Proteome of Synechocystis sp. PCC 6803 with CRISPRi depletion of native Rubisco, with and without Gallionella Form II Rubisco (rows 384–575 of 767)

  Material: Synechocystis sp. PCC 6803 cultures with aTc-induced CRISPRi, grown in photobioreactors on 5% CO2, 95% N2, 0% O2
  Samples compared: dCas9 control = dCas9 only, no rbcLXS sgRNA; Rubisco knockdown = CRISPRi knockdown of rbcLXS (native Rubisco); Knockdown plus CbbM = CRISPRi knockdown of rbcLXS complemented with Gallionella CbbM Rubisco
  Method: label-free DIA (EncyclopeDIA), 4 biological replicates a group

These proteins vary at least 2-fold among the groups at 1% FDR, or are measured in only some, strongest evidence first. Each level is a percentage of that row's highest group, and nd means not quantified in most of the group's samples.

Sll1367 protein (sll1367) [P74544]: dCas9 control = 91, Rubisco knockdown = 24, Knockdown plus CbbM = 100; Slr0740 protein (slr0740) [P72684]: dCas9 control = 31, Rubisco knockdown = 100, Knockdown plus CbbM = 50; Precorrin methylase (cbiH) [P72862]: dCas9 control = 100, Rubisco knockdown = 33, Knockdown plus CbbM = 85; Sll0007 protein (sll0007) [Q55678]: dCas9 control = 87, Rubisco knockdown = 32, Knockdown plus CbbM = 100; Slr1724 protein (slr1724) [P73856]: dCas9 control = 84, Rubisco knockdown = 22, Knockdown plus CbbM = 100; Amidase enhancer (lytB) [Q55763]: dCas9 control = 100, Rubisco knockdown = 34, Knockdown plus CbbM = 85; Slr0971 protein (slr0971) [P72863]: dCas9 control = 27, Rubisco knockdown = 100, Knockdown plus CbbM = 37; Sll0742 protein (sll0742) [Q55991]: dCas9 control = 65, Rubisco knockdown = 27, Knockdown plus CbbM = 100; Cytochrome c biogenesis protein CcsA (ccsA) [P72978]: dCas9 control = 100, Rubisco knockdown = 17, Knockdown plus CbbM = 50; Bacterial ferritin (bfrA) [P24602]: dCas9 control = 32, Rubisco knockdown = 100, Knockdown plus CbbM = 35; Methyl-accepting chemotaxis protein (mcpA) [P73008]: dCas9 control = 49, Rubisco knockdown = 100, Knockdown plus CbbM = 35; Sll5079 protein (sll5079) [Q6ZEQ1]: dCas9 control = 29, Rubisco knockdown = 100, Knockdown plus CbbM = 53; Ribosomal protein L11 methyltransferase (prmA) [P73820]: dCas9 control = 90, Rubisco knockdown = 32, Knockdown plus CbbM = 100; Co-chaperonin GroES (groES) [Q05971]: dCas9 control = 29, Rubisco knockdown = 92, Knockdown plus CbbM = 100; Elongation factor Tu (tuf) [P74227]: dCas9 control = 100, Rubisco knockdown = 32, Knockdown plus CbbM = 93; Sll1138 protein (sll1138) [P73470]: dCas9 control = 17, Rubisco knockdown = 17, Knockdown plus CbbM = 100; Histidinol dehydrogenase (hisD) [P73058]: dCas9 control = 76, Rubisco knockdown = 34, Knockdown plus CbbM = 100; Slr6014 protein (slr6014) [Q6YRT1]: dCas9 control = 33, Rubisco knockdown = 32, Knockdown plus CbbM = 100; Epimerase family protein slr1223 (slr1223) [P73467]: dCas9 control = 33, Rubisco knockdown = 100, Knockdown plus CbbM = 45; Deaminated glutathione amidase (sll0601) [P55175]: dCas9 control = 88, Rubisco knockdown = 32, Knockdown plus CbbM = 100; Slr0362 protein (slr0362) [Q55579]: dCas9 control = 32, Rubisco knockdown = 100, Knockdown plus CbbM = 42; Slr0398 protein (slr0398) [P74428]: dCas9 control = 36, Rubisco knockdown = 100, Knockdown plus CbbM = 36; Putative ATP-dependent Clp protease proteolytic subunit-like (clpR) [P74466]: dCas9 control = 33, Rubisco knockdown = 100, Knockdown plus CbbM = 59; Probable peptidyl-prolyl cis-trans isomerase sll0227 (sll0227) [P72704]: dCas9 control = 27, Rubisco knockdown = 100, Knockdown plus CbbM = 42; Ssl0483 protein (ssl0483) [P74413]: dCas9 control = 25, Rubisco knockdown = 100, Knockdown plus CbbM = 38; Circadian clock oscillator protein KaiB1 (kaiB1) [P74645]: dCas9 control = 35, Rubisco knockdown = 100, Knockdown plus CbbM = 66.
Sll1053 protein (sll1053) [P72647]: dCas9 control = 36, Rubisco knockdown = 100, Knockdown plus CbbM = 34; Ssl0511 protein (ssl0511) [P74803]: dCas9 control = 33, Rubisco knockdown = 100, Knockdown plus CbbM = 46; Slr1194 protein (slr1194) [P73342]: dCas9 control = 37, Rubisco knockdown = 100, Knockdown plus CbbM = 53; Chloroplast import-associated channel IAP75 (IAP75) [P73472]: dCas9 control = 34, Rubisco knockdown = 100, Knockdown plus CbbM = 39; Sll1835 protein (sll1835) [P73111]: dCas9 control = 30, Rubisco knockdown = 100, Knockdown plus CbbM = 45; Bifunctional NMN adenylyltransferase/Nudix hydrolase (slr0787) [Q55928]: dCas9 control = 86, Rubisco knockdown = 23, Knockdown plus CbbM = 100; Ferredoxin-dependent glutamate synthase 2 (gltS) [P55038]: dCas9 control = 100, Rubisco knockdown = 33, Knockdown plus CbbM = 76; Catalase-peroxidase (katG) [P73911]: dCas9 control = 100, Rubisco knockdown = 34, Knockdown plus CbbM = 82; Sll0274 protein (sll0274) [P74392]: dCas9 control = 34, Rubisco knockdown = 100, Knockdown plus CbbM = 44; Large ribosomal subunit protein bL19 (rplS) [P36239]: dCas9 control = 100, Rubisco knockdown = 35, Knockdown plus CbbM = 99; Slr1931 protein (slr1931) [P74483]: dCas9 control = 32, Rubisco knockdown = 100, Knockdown plus CbbM = 27; Sll1123 protein (sll1123) [P73338]: dCas9 control = 24, Rubisco knockdown = 100, Knockdown plus CbbM = 36; Hydroperoxy fatty acid reductase Gpx2 (gpx2) [P73824]: dCas9 control = 38, Rubisco knockdown = 100, Knockdown plus CbbM = 36; Sll5048 protein (sll5048) [Q6ZET2]: dCas9 control = 15, Rubisco knockdown = 100, Knockdown plus CbbM = 22; 3-phosphoshikimate 1-carboxyvinyltransferase (aroA) [Q59975]: dCas9 control = 72, Rubisco knockdown = 37, Knockdown plus CbbM = 100; Putative pyruvate-flavodoxin oxidoreductase (nifJ) [P52965]: dCas9 control = 100, Rubisco knockdown = 25, Knockdown plus CbbM = 72; Sll1130 protein (sll1130) [P73488]: dCas9 control = 84, Rubisco knockdown = 34, Knockdown plus CbbM = 100; Uncharacterized protein slr0245 (slr0245) [P72702]: dCas9 control = 100, Rubisco knockdown = 16, Knockdown plus CbbM = 53; ATP synthase epsilon chain (atpC) [P26533]: dCas9 control = 34, Rubisco knockdown = 100, Knockdown plus CbbM = 42; Slr1895 protein (slr1895) [P73323]: dCas9 control = 100, Rubisco knockdown = 22, Knockdown plus CbbM = 55; Slr1407 protein (slr1407) [P73593]: dCas9 control = 34, Rubisco knockdown = 100, Knockdown plus CbbM = 70; Magnesium-chelatase subunit ChlI (chlI) [P51634]: dCas9 control = 100, Rubisco knockdown = 37, Knockdown plus CbbM = 77; Ribonuclease Z (rnz) [Q55132]: dCas9 control = 100, Rubisco knockdown = 38, Knockdown plus CbbM = 73; Ssl0467 protein (ssl0467) [P73875]: dCas9 control = 24, Rubisco knockdown = 100, Knockdown plus CbbM = 46; Ycf54-like protein (slr1780) [P72777]: dCas9 control = 100, Rubisco knockdown = 38, Knockdown plus CbbM = 66; Slr0455 protein (slr0455) [P74694]: dCas9 control = 29, Rubisco knockdown = 100, Knockdown plus CbbM = 47.
PilJ protein (pilJ) [P73173]: dCas9 control = 40, Rubisco knockdown = 100, Knockdown plus CbbM = 37; C-phycocyanin beta subunit (cpcB) [Q54714]: dCas9 control = 100, Rubisco knockdown = 25, Knockdown plus CbbM = 29; Protein MrgA (mrgA) [P73321]: dCas9 control = 32, Rubisco knockdown = 100, Knockdown plus CbbM = 44; Sll1080 protein (sll1080) [P73267]: dCas9 control = 30, Rubisco knockdown = 100, Knockdown plus CbbM = 33; Short-chain alcohol dehydrogenase family (slr2124) [P73991]: dCas9 control = 100, Rubisco knockdown = 22, Knockdown plus CbbM = 94; Slr2101 protein (slr2101) [P73929]: dCas9 control = 29, Rubisco knockdown = 100, Knockdown plus CbbM = 64; Rubredoxin (rub) [P73068]: dCas9 control = 47, Rubisco knockdown = 100, Knockdown plus CbbM = 36; Circadian clock protein KaiB3 (kaiB3) [Q55819]: dCas9 control = 36, Rubisco knockdown = 100, Knockdown plus CbbM = 43; WD repeat-containing protein slr1409 (slr1409) [P73594]: dCas9 control = 38, Rubisco knockdown = 100, Knockdown plus CbbM = 66; S-(hydroxymethyl)glutathione dehydrogenase (frmA) [P73138]: dCas9 control = 93, Rubisco knockdown = 39, Knockdown plus CbbM = 100; 1-deoxy-D-xylulose-5-phosphate synthase (dxs) [P73067]: dCas9 control = 100, Rubisco knockdown = 32, Knockdown plus CbbM = 62; Sll0413 protein (sll0413) [Q55114]: dCas9 control = 30, Rubisco knockdown = 100, Knockdown plus CbbM = 37; Sll1739 protein (sll1739) [P73385]: dCas9 control = 75, Rubisco knockdown = 24, Knockdown plus CbbM = 100; Elongation factor P (efp) [Q55119]: dCas9 control = 39, Rubisco knockdown = 100, Knockdown plus CbbM = 36; 4-hydroxy-3-methylbut-2-en-1-yl diphosphate synthase (ferredoxin) (ispG) [P73672]: dCas9 control = 100, Rubisco knockdown = 36, Knockdown plus CbbM = 90; Photosystem II CP47 reaction center protein (psbB) [P05429]: dCas9 control = 100, Rubisco knockdown = 35, Knockdown plus CbbM = 50; Chorismate synthase (aroC) [P23353]: dCas9 control = 100, Rubisco knockdown = 39, Knockdown plus CbbM = 100; Ycf51-like protein (sll1702) [P73690]: dCas9 control = 100, Rubisco knockdown = 19, Knockdown plus CbbM = 24; Protein translocase subunit SecE (secE) [P38382]: dCas9 control = 100, Rubisco knockdown = 20, Knockdown plus CbbM = 55; Slr0586 protein (slr0586) [P74722]: dCas9 control = 100, Rubisco knockdown = 35, Knockdown plus CbbM = 96; Thioredoxin-like protein slr1139 (slr1139) [P73263]: dCas9 control = 39, Rubisco knockdown = 100, Knockdown plus CbbM = 49; Hydroperoxy fatty acid reductase gpx1 (gpx1) [P74250]: dCas9 control = 39, Rubisco knockdown = 100, Knockdown plus CbbM = 65; Cyanate hydratase (cynS) [Q55367]: dCas9 control = 100, Rubisco knockdown = 35, Knockdown plus CbbM = 96; Large ribosomal subunit protein uL1 (rplA) [P36236]: dCas9 control = 100, Rubisco knockdown = 37, Knockdown plus CbbM = 93; Slr0416 protein (slr0416) [Q55737]: dCas9 control = 35, Rubisco knockdown = 100, Knockdown plus CbbM = 47; Replicative DNA helicase DnaB (dnaB) [Q55418]: dCas9 control = 76, Rubisco knockdown = 25, Knockdown plus CbbM = 100.
cysteine synthase (cysM) [P72662]: dCas9 control = 78, Rubisco knockdown = 34, Knockdown plus CbbM = 100; Photosystem I biogenesis protein BtpA (btpA) [P72966]: dCas9 control = 100, Rubisco knockdown = 38, Knockdown plus CbbM = 85; Sll0602 protein (sll0602) [Q55726]: dCas9 control = 100, Rubisco knockdown = 23, Knockdown plus CbbM = 55; Slr0552 protein (slr0552) [Q55514]: dCas9 control = 34, Rubisco knockdown = 100, Knockdown plus CbbM = 44; Sll0293 protein (sll0293) [Q55547]: dCas9 control = 35, Rubisco knockdown = 100, Knockdown plus CbbM = 52; Thioredoxin (trxA) [P52231]: dCas9 control = 37, Rubisco knockdown = 100, Knockdown plus CbbM = 54; Sll5004 protein (sll5004) [Q6ZEX6]: dCas9 control = 20, Rubisco knockdown = 100, Knockdown plus CbbM = 49; Slr0192 protein (slr0192) [Q55764]: dCas9 control = 29, Rubisco knockdown = 100, Knockdown plus CbbM = 52; Sll1911 protein (sll1911) [P73253]: dCas9 control = 32, Rubisco knockdown = 100, Knockdown plus CbbM = 43; Orotate phosphoribosyltransferase (pyrE) [Q55574]: dCas9 control = 39, Rubisco knockdown = 100, Knockdown plus CbbM = 32; Magnesium-protoporphyrin IX monomethyl ester [oxidative] cyclase 1 (acsF1) [P72584]: dCas9 control = 100, Rubisco knockdown = 37, Knockdown plus CbbM = 64; Biliverdin reductase (bvdR) [P72782]: dCas9 control = 100, Rubisco knockdown = 43, Knockdown plus CbbM = 96; Slr1043 protein (slr1043) [P73007]: dCas9 control = 39, Rubisco knockdown = 100, Knockdown plus CbbM = 47; Adenylosuccinate synthetase (purA) [P73290]: dCas9 control = 100, Rubisco knockdown = 38, Knockdown plus CbbM = 96; Sll1628 protein (sll1628) [P73719]: dCas9 control = 29, Rubisco knockdown = 100, Knockdown plus CbbM = 44; Malonyl CoA-acyl carrier protein transacylase (fabD) [P73242]: dCas9 control = 100, Rubisco knockdown = 41, Knockdown plus CbbM = 73; Sll1537 protein (sll1537) [P74341]: dCas9 control = 100, Rubisco knockdown = 36, Knockdown plus CbbM = 83; Slr0483 protein (slr0483) [Q55176]: dCas9 control = 59, Rubisco knockdown = 100, Knockdown plus CbbM = 34; Sll1884 protein (sll1884) [P74121]: dCas9 control = 32, Rubisco knockdown = 100, Knockdown plus CbbM = 45; 33 kDa chaperonin (hslO) [P73910]: dCas9 control = 85, Rubisco knockdown = 22, Knockdown plus CbbM = 100; Anthranilate synthase component 1 (trpE) [P20170]: dCas9 control = 78, Rubisco knockdown = 34, Knockdown plus CbbM = 100; Sll0176 protein (sll0176) [Q55554]: dCas9 control = 28, Rubisco knockdown = 100, Knockdown plus CbbM = 30; Ferredoxin--NADP reductase (petH) [Q55318]: dCas9 control = 100, Rubisco knockdown = 36, Knockdown plus CbbM = 79; Sll0596 protein (sll0596) [Q55852]: dCas9 control = 36, Rubisco knockdown = 100, Knockdown plus CbbM = 41; Putative biopolymer transport protein ExbD (slr0678) [P72942]: dCas9 control = 83, Rubisco knockdown = 100, Knockdown plus CbbM = 27; Uncharacterized AAA domain-containing protein ycf46 (slr0374) [Q55589]: dCas9 control = 31, Rubisco knockdown = 100, Knockdown plus CbbM = 40.
Valine--tRNA ligase (valS) [Q55522]: dCas9 control = 100, Rubisco knockdown = 41, Knockdown plus CbbM = 81; Isoleucine--tRNA ligase (ileS) [P73505]: dCas9 control = 100, Rubisco knockdown = 39, Knockdown plus CbbM = 95; Alanine--tRNA ligase (alaS) [P74423]: dCas9 control = 100, Rubisco knockdown = 44, Knockdown plus CbbM = 37; Small ribosomal subunit protein uS10 (rpsJ) [P74226]: dCas9 control = 100, Rubisco knockdown = 34, Knockdown plus CbbM = 79; Small ribosomal subunit protein bS18 (rpsR) [P48946]: dCas9 control = 79, Rubisco knockdown = 25, Knockdown plus CbbM = 100; Putative serine protease HhoB (hhoB) [P73940]: dCas9 control = 36, Rubisco knockdown = 100, Knockdown plus CbbM = 37; Succinate--CoA ligase (sucC) [P72927]: dCas9 control = 33, Rubisco knockdown = 100, Knockdown plus CbbM = 38; LL-diaminopimelate aminotransferase (dapL) [Q55828]: dCas9 control = 100, Rubisco knockdown = 42, Knockdown plus CbbM = 97; Slr1794 protein (slr1794) [P72799]: dCas9 control = 44, Rubisco knockdown = 100, Knockdown plus CbbM = 52; Carboxyl-terminal-processing protease (prc) [P73458]: dCas9 control = 41, Rubisco knockdown = 100, Knockdown plus CbbM = 49; Sll1620 protein (sll1620) [P73730]: dCas9 control = 32, Rubisco knockdown = 100, Knockdown plus CbbM = 42; Slr0209 protein (slr0209) [Q55782]: dCas9 control = 26, Rubisco knockdown = 100, Knockdown plus CbbM = 43; ATP-dependent proteinase BsgA (sll0195) [Q55701]: dCas9 control = 62, Rubisco knockdown = 30, Knockdown plus CbbM = 100; Slr1923 protein (slr1923) [P74473]: dCas9 control = 82, Rubisco knockdown = 39, Knockdown plus CbbM = 100; Slr1721 protein (slr1721) [P73852]: dCas9 control = 100, Rubisco knockdown = 30, Knockdown plus CbbM = 54; Sll0735 protein (sll0735) [P74630]: dCas9 control = 83, Rubisco knockdown = 37, Knockdown plus CbbM = 100; Thylakoid-associated single-stranded DNA-binding protein slr1034 (slr1034) [P73145]: dCas9 control = 36, Rubisco knockdown = 100, Knockdown plus CbbM = 41; Slr5022 protein (slr5022) [Q6ZEV8]: dCas9 control = 95, Rubisco knockdown = 30, Knockdown plus CbbM = 100; Glycogen synthase 1 (glgA1) [P74521]: dCas9 control = 100, Rubisco knockdown = 37, Knockdown plus CbbM = 98; Sll1305 protein (sll1305) [P73598]: dCas9 control = 100, Rubisco knockdown = 43, Knockdown plus CbbM = 82; Allophycocyanin subunit alpha-B (apcD) [P72870]: dCas9 control = 100, Rubisco knockdown = 41, Knockdown plus CbbM = 68; Slr1150 protein (slr1150) [P73279]: dCas9 control = 37, Rubisco knockdown = 100, Knockdown plus CbbM = 44; Fructose-bisphosphate aldolase class 1 (fda) [P74309]: dCas9 control = 100, Rubisco knockdown = 40, Knockdown plus CbbM = 57; peptidoglycan lytic exotransglycosylase (mltA) [Q55666]: dCas9 control = 80, Rubisco knockdown = 39, Knockdown plus CbbM = 100; Small ribosomal subunit protein uS7 (rpsG) [P74229]: dCas9 control = 95, Rubisco knockdown = 32, Knockdown plus CbbM = 100; site-specific DNA-methyltransferase (adenine-specific) (slr6095) [Q6YRQ9]: dCas9 control = 100, Rubisco knockdown = 22, Knockdown plus CbbM = 68.
Isoaspartyl peptidase/L-asparaginase (sll0422) [P74383]: dCas9 control = 40, Rubisco knockdown = 100, Knockdown plus CbbM = 51; Ssr3000 protein (ssr3000) [P72801]: dCas9 control = 35, Rubisco knockdown = 26, Knockdown plus CbbM = 100; Threonine--tRNA ligase (thrS) [Q55806]: dCas9 control = 100, Rubisco knockdown = 42, Knockdown plus CbbM = 89; cysteine desulfurase (nifS) [Q55602]: dCas9 control = 90, Rubisco knockdown = 37, Knockdown plus CbbM = 100; Slr1670 protein (slr1670) [P74259]: dCas9 control = 100, Rubisco knockdown = 30, Knockdown plus CbbM = 90; Membrane-associated protein Vipp1 (vipp1) [Q55707]: dCas9 control = 37, Rubisco knockdown = 100, Knockdown plus CbbM = 60; Tymocyte protein cThy28kD (slr1468) [P74153]: dCas9 control = 46, Rubisco knockdown = 100, Knockdown plus CbbM = 38; Sll5066 protein (sll5066) [Q6ZER4]: dCas9 control = 43, Rubisco knockdown = 100, Knockdown plus CbbM = 33; Sll0224 protein (sll0224) [P72707]: dCas9 control = 38, Rubisco knockdown = 100, Knockdown plus CbbM = 48; Slr0651 protein (slr0651) [P74560]: dCas9 control = 100, Rubisco knockdown = 38, Knockdown plus CbbM = 98; Uncharacterized protein sll0103 (sll0103) [Q55874]: dCas9 control = 41, Rubisco knockdown = 100, Knockdown plus CbbM = 43; Transaldolase (tal) [P72797]: dCas9 control = 49, Rubisco knockdown = 100, Knockdown plus CbbM = 40; NADP-specific glutamate dehydrogenase (gdhA) [P54386]: dCas9 control = 86, Rubisco knockdown = 40, Knockdown plus CbbM = 100; Small ribosomal subunit protein bS16 (rpsP) [P74410]: dCas9 control = 100, Rubisco knockdown = 38, Knockdown plus CbbM = 96; NAD(P)H-quinone oxidoreductase subunit J (ndhJ) [P19125]: dCas9 control = 38, Rubisco knockdown = 100, Knockdown plus CbbM = 59; Histidine--tRNA ligase (hisS) [Q55653]: dCas9 control = 100, Rubisco knockdown = 39, Knockdown plus CbbM = 69; Plasmid partitioning protein (slr8016) [Q6ZE76]: dCas9 control = 32, Rubisco knockdown = 100, Knockdown plus CbbM = 30; Slr0637 protein (slr0637) [Q55715]: dCas9 control = 33, Rubisco knockdown = 100, Knockdown plus CbbM = 49; Phycocyanobilin:ferredoxin oxidoreductase (pcyA) [Q55891]: dCas9 control = 27, Rubisco knockdown = 100, Knockdown plus CbbM = 35; Hydrogenase large subunit (hoxH) [P74018]: dCas9 control = 86, Rubisco knockdown = 39, Knockdown plus CbbM = 100; Universal stress protein Sll1654 (sll1654) [P72817]: dCas9 control = 43, Rubisco knockdown = 100, Knockdown plus CbbM = 61; Probable transcriptional regulatory protein slr0989 (slr0989) [P74514]: dCas9 control = 38, Rubisco knockdown = 100, Knockdown plus CbbM = 62; Pyruvate dehydrogenase E1 component subunit alpha (pdhA) [P74490]: dCas9 control = 99, Rubisco knockdown = 44, Knockdown plus CbbM = 100; Urease subunit gamma (ureA) [P73796]: dCas9 control = 47, Rubisco knockdown = 100, Knockdown plus CbbM = 40; Transcription termination/antitermination protein NusA (nusA) [P72688]: dCas9 control = 45, Rubisco knockdown = 100, Knockdown plus CbbM = 55; LlaI.2 protein (llaI.2) [P72665]: dCas9 control = 100, Rubisco knockdown = 41, Knockdown plus CbbM = 87.
Slr2011 protein (slr2011) [P73231]: dCas9 control = 31, Rubisco knockdown = 100, Knockdown plus CbbM = 37; Slr0338 protein (slr0338) [Q55548]: dCas9 control = 32, Rubisco knockdown = 100, Knockdown plus CbbM = 39; Response regulator like protein (ssl0564) [Q55540]: dCas9 control = 36, Rubisco knockdown = 100, Knockdown plus CbbM = 61; Ribulose-phosphate 3-epimerase (rpe) [P74061]: dCas9 control = 100, Rubisco knockdown = 35, Knockdown plus CbbM = 60; Slr1273 protein (slr1273) [P74185]: dCas9 control = 36, Rubisco knockdown = 100, Knockdown plus CbbM = 52; Orotidine 5'-phosphate decarboxylase (pyrF) [P73761]: dCas9 control = 100, Rubisco knockdown = 27, Knockdown plus CbbM = 74; Sll0860 protein (sll0860) [P73586]: dCas9 control = 30, Rubisco knockdown = 100, Knockdown plus CbbM = 48; Chaperonin GroEL 2 (groEL2) [P22034]: dCas9 control = 46, Rubisco knockdown = 35, Knockdown plus CbbM = 100; Uncharacterized oxidoreductase sll0816 (sll0816) [P74041]: dCas9 control = 100, Rubisco knockdown = 34, Knockdown plus CbbM = 99; GumB protein (gumB) [P73198]: dCas9 control = 51, Rubisco knockdown = 100, Knockdown plus CbbM = 46; Isocitrate dehydrogenase [NADP] (icd) [P80046]: dCas9 control = 93, Rubisco knockdown = 37, Knockdown plus CbbM = 100; Prephenate dehydrogenase (tyrA) [P73906]: dCas9 control = 100, Rubisco knockdown = 36, Knockdown plus CbbM = 91; Protein Thf1 (thf1) [P73956]: dCas9 control = 36, Rubisco knockdown = 100, Knockdown plus CbbM = 48; Slr0001 protein (slr0001) [Q55660]: dCas9 control = 42, Rubisco knockdown = 100, Knockdown plus CbbM = 52; Uncharacterized ribonuclease sll1290 (sll1290) [P73177]: dCas9 control = 37, Rubisco knockdown = 100, Knockdown plus CbbM = 36; Uncharacterized protein sll0335 (sll0335) [Q55587]: dCas9 control = 100, Rubisco knockdown = 38, Knockdown plus CbbM = 80; Chaperone protein ClpB 1 (clpB1) [P74459]: dCas9 control = 48, Rubisco knockdown = 100, Knockdown plus CbbM = 35; Carboxysome formation protein (ccmA) [P72864]: dCas9 control = 100, Rubisco knockdown = 40, Knockdown plus CbbM = 83; Sll1054 protein (sll1054) [P72646]: dCas9 control = 100, Rubisco knockdown = 34, Knockdown plus CbbM = 77; 3-amino-5-hydroxybenzoic acid synthase (slr1140) [P73264]: dCas9 control = 78, Rubisco knockdown = 38, Knockdown plus CbbM = 100; Sll1505 protein (sll1505) [P72996]: dCas9 control = 54, Rubisco knockdown = 100, Knockdown plus CbbM = 24; Uncharacterized protein slr0039 (slr0039) [Q55458]: dCas9 control = 41, Rubisco knockdown = 100, Knockdown plus CbbM = 41; Photosystem I assembly protein Ycf4 (ycf4) [P72705]: dCas9 control = 100, Rubisco knockdown = 42, Knockdown plus CbbM = 72; Slr0013 protein (slr0013) [Q55671]: dCas9 control = 56, Rubisco knockdown = 100, Knockdown plus CbbM = 40; Mannose-6-phosphate isomerase (manA) [P73377]: dCas9 control = 100, Rubisco knockdown = 25, Knockdown plus CbbM = 90; UDP-N-acetylglucosamine 1-carboxyvinyltransferase (murA) [Q55673]: dCas9 control = 100, Rubisco knockdown = 38, Knockdown plus CbbM = 100.
NAD(P)H-quinone oxidoreductase subunit 1 (ndhA) [P26522]: dCas9 control = 53, Rubisco knockdown = 41, Knockdown plus CbbM = 100; Probable succinate-semialdehyde dehydrogenase [NADP(+)] (gabD) [Q55585]: dCas9 control = 75, Rubisco knockdown = 34, Knockdown plus CbbM = 100; Sll0837 protein (sll0837) [P73762]: dCas9 control = 39, Rubisco knockdown = 100, Knockdown plus CbbM = 62; Cyanophycin synthetase (cphA) [P73833]: dCas9 control = 100, Rubisco knockdown = 47, Knockdown plus CbbM = 93; Slr0990 protein (slr0990) [P74515]: dCas9 control = 100, Rubisco knockdown = 43, Knockdown plus CbbM = 81; Slr0442 protein (slr0442) [P74375]: dCas9 control = 38, Rubisco knockdown = 100, Knockdown plus CbbM = 44; Phycobilisome 7.8 kDa linker polypeptide, allophycocyanin-associated, core (apcC) [Q01950]: dCas9 control = 100, Rubisco knockdown = 36, Knockdown plus CbbM = 48; Acyl-[acyl-carrier-protein]--UDP-N-acetylglucosamine O-acyltransferase (lpxA) [Q55746]: dCas9 control = 100, Rubisco knockdown = 46, Knockdown plus CbbM = 91; L-amino acid dehydrogenase (slr0782) [Q55629]: dCas9 control = 100, Rubisco knockdown = 41, Knockdown plus CbbM = 89; Slr1301 protein (slr1301) [P72839]: dCas9 control = 46, Rubisco knockdown = 100, Knockdown plus CbbM = 52.